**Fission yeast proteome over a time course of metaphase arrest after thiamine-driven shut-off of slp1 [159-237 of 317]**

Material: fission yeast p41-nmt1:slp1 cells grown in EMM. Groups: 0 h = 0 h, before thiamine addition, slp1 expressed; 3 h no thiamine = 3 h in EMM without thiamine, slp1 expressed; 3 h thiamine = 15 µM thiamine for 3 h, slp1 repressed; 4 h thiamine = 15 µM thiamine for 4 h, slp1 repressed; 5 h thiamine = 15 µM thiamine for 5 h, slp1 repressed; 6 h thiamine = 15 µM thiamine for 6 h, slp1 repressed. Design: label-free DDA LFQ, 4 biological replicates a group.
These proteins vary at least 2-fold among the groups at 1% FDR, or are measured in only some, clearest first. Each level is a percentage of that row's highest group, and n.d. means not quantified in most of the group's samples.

* Serine palmitoyltransferase 1 (lcb1)  0 h = 48, 3 h no thiamine = 47, 3 h thiamine = 69, 4 h thiamine = 80, 5 h thiamine = 86, 6 h thiamine = 100
* Meiotically up-regulated gene 87 protein (mug87)  0 h = 50, 3 h no thiamine = 53, 3 h thiamine = 71, 4 h thiamine = 76, 5 h thiamine = 84, 6 h thiamine = 100
* Nucleoporin nup184 (nup184)  0 h = 100, 3 h no thiamine = 78, 3 h thiamine = 59, 4 h thiamine = 54, 5 h thiamine = 35, 6 h thiamine = 55
* Alpha,alpha-trehalose-phosphate synthase [UDP-forming] (tps1)  0 h = 49, 3 h no thiamine = 52, 3 h thiamine = 71, 4 h thiamine = 81, 5 h thiamine = 89, 6 h thiamine = 100
* DNA topoisomerase 1 (top1)  0 h = 48, 3 h no thiamine = 51, 3 h thiamine = 67, 4 h thiamine = 81, 5 h thiamine = 89, 6 h thiamine = 100
* ATP-dependent zinc metalloprotease YME1 homolog (SPCC965.04c)  0 h = 28, 3 h no thiamine = 43, 3 h thiamine = 80, 4 h thiamine = 59, 5 h thiamine = 83, 6 h thiamine = 100
* Pre-mRNA-splicing factor spp42 (spp42)  0 h = 97, 3 h no thiamine = 100, 3 h thiamine = 76, 4 h thiamine = 56, 5 h thiamine = 63, 6 h thiamine = 45
* 26S proteasome regulatory subunit rpn2 (rpn2)  0 h = 47, 3 h no thiamine = 48, 3 h thiamine = 67, 4 h thiamine = 78, 5 h thiamine = 81, 6 h thiamine = 100
* Protein csx2 (csx2)  0 h = 47, 3 h no thiamine = 53, 3 h thiamine = 84, 4 h thiamine = 100, 5 h thiamine = 92, 6 h thiamine = 99
* Probable peptide methionine sulfoxide reductase (mxr1)  0 h = 92, 3 h no thiamine = 100, 3 h thiamine = 74, 4 h thiamine = 58, 5 h thiamine = 57, 6 h thiamine = 44
* Nucleoporin nup61 (nup61)  0 h = 100, 3 h no thiamine = 98, 3 h thiamine = 73, 4 h thiamine = 63, 5 h thiamine = 56, 6 h thiamine = 45
* Probable pyridoxal 5'-phosphate synthase subunit PDX1 (snz1)  0 h = 98, 3 h no thiamine = 100, 3 h thiamine = 65, 4 h thiamine = 58, 5 h thiamine = 57, 6 h thiamine = 47
* Serine/threonine-protein kinase ppk15 (ppk15)  0 h = 41, 3 h no thiamine = 42, 3 h thiamine = 55, 4 h thiamine = 68, 5 h thiamine = 100, 6 h thiamine = 85
* Ornithine decarboxylase (spe1)  0 h = 94, 3 h no thiamine = 100, 3 h thiamine = 66, 4 h thiamine = 52, 5 h thiamine = 46, 6 h thiamine = 37
* mRNA 3'-end-processing protein rna14 (rna14)  0 h = 47, 3 h no thiamine = 53, 3 h thiamine = 70, 4 h thiamine = 73, 5 h thiamine = 89, 6 h thiamine = 100
* NADH dehydrogenase [ubiquinone] 1 alpha subcomplex subunit 4 homolog (SPCC417.16)  0 h = 100, 3 h no thiamine = 75, 3 h thiamine = 65, 4 h thiamine = 54, 5 h thiamine = 40, 6 h thiamine = 29
* Cell fusion protein cfr1 (cfr1)  0 h = 50, 3 h no thiamine = 51, 3 h thiamine = 81, 4 h thiamine = 100, 5 h thiamine = 94, 6 h thiamine = 99
* Glycerol-3-phosphate dehydrogenase, mitochondrial (gut2)  0 h = n.d., 3 h no thiamine = 31, 3 h thiamine = n.d., 4 h thiamine = 67, 5 h thiamine = 74, 6 h thiamine = 100
* Exosome complex component rrp40 (rrp40)  0 h = 91, 3 h no thiamine = 100, 3 h thiamine = 75, 4 h thiamine = 56, 5 h thiamine = 60, 6 h thiamine = 42
* Large ribosomal subunit protein uL23B (rpl2502)  0 h = 100, 3 h no thiamine = 79, 3 h thiamine = 60, 4 h thiamine = 47, 5 h thiamine = 73, 6 h thiamine = 47
* NADP-dependent 3-hydroxy acid dehydrogenase (SPAC521.03)  0 h = 100, 3 h no thiamine = 97, 3 h thiamine = 75, 4 h thiamine = 60, 5 h thiamine = 58, 6 h thiamine = 48
* Golgi to ER traffic protein 4 (get4)  0 h = 45, 3 h no thiamine = 46, 3 h thiamine = 71, 4 h thiamine = 81, 5 h thiamine = 95, 6 h thiamine = 100
* Uncharacterized J domain-containing protein C2E1P5.03 (SPAC2E1P5.03)  0 h = 48, 3 h no thiamine = 50, 3 h thiamine = 72, 4 h thiamine = 89, 5 h thiamine = 100, 6 h thiamine = 98
* Uncharacterized RNA-binding protein P16F5.06 (SPBP16F5.06)  0 h = 63, 3 h no thiamine = 47, 3 h thiamine = 100, 4 h thiamine = n.d., 5 h thiamine = n.d., 6 h thiamine = 42
* ERO1-like protein 2 (ero12)  0 h = 48, 3 h no thiamine = 50, 3 h thiamine = 62, 4 h thiamine = 80, 5 h thiamine = 82, 6 h thiamine = 100
* DNA replication checkpoint protein tel2 (tel2)  0 h = n.d., 3 h no thiamine = n.d., 3 h thiamine = n.d., 4 h thiamine = n.d., 5 h thiamine = 100, 6 h thiamine = 24
* GTP-binding protein rhb1 (rhb1)  0 h = 41, 3 h no thiamine = 41, 3 h thiamine = 62, 4 h thiamine = 73, 5 h thiamine = 85, 6 h thiamine = 100
* tRNA (adenine(58)-N(1))-methyltransferase catalytic subunit trm61 (cpd1)  0 h = 100, 3 h no thiamine = 99, 3 h thiamine = 74, 4 h thiamine = 54, 5 h thiamine = 46, 6 h thiamine = 42
* GTP-binding protein rho4 (rho4)  0 h = n.d., 3 h no thiamine = n.d., 3 h thiamine = 49, 4 h thiamine = 69, 5 h thiamine = 81, 6 h thiamine = 100
* CWF19-like protein mug161 (mug161)  0 h = 47, 3 h no thiamine = 48, 3 h thiamine = 80, 4 h thiamine = 93, 5 h thiamine = 89, 6 h thiamine = 100
* Cell polarity protein mod5 (mod5)  0 h = 89, 3 h no thiamine = 33, 3 h thiamine = 100, 4 h thiamine = 100, 5 h thiamine = 97, 6 h thiamine = 95
* Dehydrodolichyl diphosphate synthase complex subunit nus1 (nus1)  0 h = 76, 3 h no thiamine = 91, 3 h thiamine = n.d., 4 h thiamine = 36, 5 h thiamine = 100, 6 h thiamine = 95
* Aspartate aminotransferase, cytoplasmic (aat2)  0 h = 93, 3 h no thiamine = 97, 3 h thiamine = 100, 4 h thiamine = 79, 5 h thiamine = 69, 6 h thiamine = 48
* Uncharacterized protein C328.01c (SPAC328.01c)  0 h = 47, 3 h no thiamine = 58, 3 h thiamine = 85, 4 h thiamine = 94, 5 h thiamine = 88, 6 h thiamine = 100
* Peroxisomal membrane associated protein 20 (pmp20)  0 h = 100, 3 h no thiamine = 97, 3 h thiamine = 70, 4 h thiamine = 59, 5 h thiamine = 56, 6 h thiamine = 43
* Multicopy suppressor of sporulation protein msa1 (msa1)  0 h = 87, 3 h no thiamine = 100, 3 h thiamine = 63, 4 h thiamine = 48, 5 h thiamine = 53, 6 h thiamine = 42
* Probable lysophospholipase 2 (plb2)  0 h = 98, 3 h no thiamine = 100, 3 h thiamine = 59, 4 h thiamine = 55, 5 h thiamine = 49, 6 h thiamine = 48
* tRNA ligase 1 (trl1)  0 h = 53, 3 h no thiamine = 56, 3 h thiamine = n.d., 4 h thiamine = n.d., 5 h thiamine = 32, 6 h thiamine = 100
* Methylthioribose-1-phosphate isomerase (mri1)  0 h = 100, 3 h no thiamine = 80, 3 h thiamine = 70, 4 h thiamine = 61, 5 h thiamine = 50, 6 h thiamine = 40
* Uncharacterized protein C2A9.02 (SPBC2A9.02)  0 h = 73, 3 h no thiamine = 73, 3 h thiamine = 100, 4 h thiamine = 78, 5 h thiamine = 54, 6 h thiamine = 37
* Uncharacterized protein C11D3.04c (SPAC11D3.04c)  0 h = 100, 3 h no thiamine = 83, 3 h thiamine = 85, 4 h thiamine = 84, 5 h thiamine = 74, 6 h thiamine = 41
* Uncharacterized methyltransferase C1B3.06c (SPAC1B3.06c)  0 h = 46, 3 h no thiamine = 53, 3 h thiamine = 78, 4 h thiamine = 97, 5 h thiamine = 88, 6 h thiamine = 100
* Uncharacterized protein C11C11.06c (SPBC11C11.06c)  0 h = 44, 3 h no thiamine = 61, 3 h thiamine = 77, 4 h thiamine = 93, 5 h thiamine = 100, 6 h thiamine = 100
* Alpha-actinin-like protein 1 (ain1)  0 h = 51, 3 h no thiamine = 49, 3 h thiamine = 76, 4 h thiamine = 86, 5 h thiamine = 87, 6 h thiamine = 100
* Anaphase spindle elongation protein 1 (ase1)  0 h = 53, 3 h no thiamine = 49, 3 h thiamine = 71, 4 h thiamine = 86, 5 h thiamine = 92, 6 h thiamine = 100
* Putative phosphatidate cytidylyltransferase (SPBC13A2.03)  0 h = 100, 3 h no thiamine = 58, 3 h thiamine = 45, 4 h thiamine = 80, 5 h thiamine = 57, 6 h thiamine = 60
* Transcription initiation factor IIF subunit alpha (tfg1)  0 h = 45, 3 h no thiamine = 47, 3 h thiamine = 100, 4 h thiamine = 74, 5 h thiamine = 74, 6 h thiamine = 84
* Uncharacterized amino-acid permease P7G5.06 (SPAP7G5.06)  0 h = 100, 3 h no thiamine = 85, 3 h thiamine = 44, 4 h thiamine = n.d., 5 h thiamine = n.d., 6 h thiamine = n.d.
* Inosine triphosphate pyrophosphatase (SPCC830.10)  0 h = 99, 3 h no thiamine = 100, 3 h thiamine = 96, 4 h thiamine = 79, 5 h thiamine = 77, 6 h thiamine = 49
* Probable UTP--glucose-1-phosphate uridylyltransferase (SPCC794.10)  0 h = 45, 3 h no thiamine = 61, 3 h thiamine = 57, 4 h thiamine = 83, 5 h thiamine = 100, 6 h thiamine = 90
* Uncharacterized protein C4C5.01 (SPAC4C5.01)  0 h = 96, 3 h no thiamine = 100, 3 h thiamine = 67, 4 h thiamine = 53, 5 h thiamine = 48, 6 h thiamine = 47
* Probable allantoicase (SPAC1F7.09c)  0 h = 46, 3 h no thiamine = 67, 3 h thiamine = 69, 4 h thiamine = 75, 5 h thiamine = 100, 6 h thiamine = 94
* Serine/threonine-protein kinase vps15 (vps15)  0 h = n.d., 3 h no thiamine = 22, 3 h thiamine = n.d., 4 h thiamine = 46, 5 h thiamine = n.d., 6 h thiamine = 100
* Alpha-mannosidase (ams1)  0 h = 87, 3 h no thiamine = 100, 3 h thiamine = 72, 4 h thiamine = 62, 5 h thiamine = 48, 6 h thiamine = 48
* Transport protein particle subunit trs31 (trs31)  0 h = 49, 3 h no thiamine = 46, 3 h thiamine = 87, 4 h thiamine = 83, 5 h thiamine = 85, 6 h thiamine = 100
* UBX domain-containing protein 10 (ucp10)  0 h = 22, 3 h no thiamine = n.d., 3 h thiamine = n.d., 4 h thiamine = n.d., 5 h thiamine = n.d., 6 h thiamine = 100
* tRNA (guanine(9)-N1)-methyltransferase (trm10)  0 h = 37, 3 h no thiamine = 38, 3 h thiamine = 90, 4 h thiamine = 100, 5 h thiamine = 67, 6 h thiamine = 65
* Uncharacterized AAA domain-containing protein C16E9.10c (SPBC16E9.10c)  0 h = 47, 3 h no thiamine = 100, 3 h thiamine = 55, 4 h thiamine = 67, 5 h thiamine = 66, 6 h thiamine = 73
* NAD-dependent malic enzyme (mae2)  0 h = 90, 3 h no thiamine = 100, 3 h thiamine = 83, 4 h thiamine = 76, 5 h thiamine = 65, 6 h thiamine = 43
* 13 kDa ribonucleoprotein-associated protein (snu13)  0 h = 100, 3 h no thiamine = 89, 3 h thiamine = 62, 4 h thiamine = 59, 5 h thiamine = 46, 6 h thiamine = 42
* Histone H4 (hhf1)  0 h = 100, 3 h no thiamine = 97, 3 h thiamine = 70, 4 h thiamine = 59, 5 h thiamine = 59, 6 h thiamine = 50
* Dipeptidyl-peptidase 5 (SPBC1711.12)  0 h = 83, 3 h no thiamine = 85, 3 h thiamine = 68, 4 h thiamine = n.d., 5 h thiamine = 32, 6 h thiamine = 100
* KRR1 small subunit processome component homolog (mis3)  0 h = 64, 3 h no thiamine = 100, 3 h thiamine = 91, 4 h thiamine = 48, 5 h thiamine = 75, 6 h thiamine = 78
* Thiamine pyrophosphokinase (tnr3)  0 h = 98, 3 h no thiamine = 100, 3 h thiamine = 56, 4 h thiamine = 56, 5 h thiamine = 45, 6 h thiamine = 52
* Probable alpha-1,2-galactosyltransferase gmh2 (gmh2)  0 h = 93, 3 h no thiamine = 100, 3 h thiamine = 68, 4 h thiamine = 67, 5 h thiamine = 46, 6 h thiamine = 51
* Putative holocytochrome-c1 synthase (SPAC24C9.02c)  0 h = 85, 3 h no thiamine = 100, 3 h thiamine = 69, 4 h thiamine = 48, 5 h thiamine = 69, 6 h thiamine = 37
* Porphobilinogen deaminase (hem3)  0 h = 100, 3 h no thiamine = 93, 3 h thiamine = 73, 4 h thiamine = 63, 5 h thiamine = 65, 6 h thiamine = 47
* Beige protein homolog 1 (lvs1)  0 h = 76, 3 h no thiamine = 100, 3 h thiamine = 70, 4 h thiamine = 67, 5 h thiamine = 43, 6 h thiamine = 49
* Ubiquitin-conjugating enzyme E2 15 (ubc15)  0 h = n.d., 3 h no thiamine = 29, 3 h thiamine = 100, 4 h thiamine = 62, 5 h thiamine = 59, 6 h thiamine = 70
* Cytochrome b-c1 complex subunit 7 (qcr7)  0 h = 100, 3 h no thiamine = 91, 3 h thiamine = 93, 4 h thiamine = 84, 5 h thiamine = 73, 6 h thiamine = 50
* Casein kinase II subunit beta (ckb1)  0 h = 100, 3 h no thiamine = 84, 3 h thiamine = 58, 4 h thiamine = 47, 5 h thiamine = 45, 6 h thiamine = 49
* Oxaloacetate tautomerase oaa1, mitochondrial (oaa1)  0 h = 100, 3 h no thiamine = 59, 3 h thiamine = 72, 4 h thiamine = 58, 5 h thiamine = 47, 6 h thiamine = 84
* 3-isopropylmalate dehydrogenase (leu1)  0 h = 100, 3 h no thiamine = 92, 3 h thiamine = 88, 4 h thiamine = 75, 5 h thiamine = 71, 6 h thiamine = 47
* Putative ERAD-associated E3 ubiquitin-protein ligase component (SPBC28F2.08c)  0 h = 65, 3 h no thiamine = 49, 3 h thiamine = 91, 4 h thiamine = 90, 5 h thiamine = 69, 6 h thiamine = 100
* Uncharacterized protein C12G12.07c (SPAC12G12.07c)  0 h = 50, 3 h no thiamine = 55, 3 h thiamine = 68, 4 h thiamine = 76, 5 h thiamine = 88, 6 h thiamine = 100
* Protein atp11, mitochondrial (atp11)  0 h = 48, 3 h no thiamine = 46, 3 h thiamine = 59, 4 h thiamine = 74, 5 h thiamine = 81, 6 h thiamine = 100
* Uncharacterized protein C9E9.15 (SPAC9E9.15)  0 h = 81, 3 h no thiamine = 100, 3 h thiamine = 64, 4 h thiamine = 66, 5 h thiamine = n.d., 6 h thiamine = 31
* RNA-binding post-transcriptional regulator cip2 (cip2)  0 h = 100, 3 h no thiamine = 88, 3 h thiamine = 57, 4 h thiamine = 36, 5 h thiamine = 72, 6 h thiamine = 69
* UPF0039 protein C11D3.02c (SPAC11D3.02c)  0 h = 100, 3 h no thiamine = 93, 3 h thiamine = 76, 4 h thiamine = 58, 5 h thiamine = 57, 6 h thiamine = 44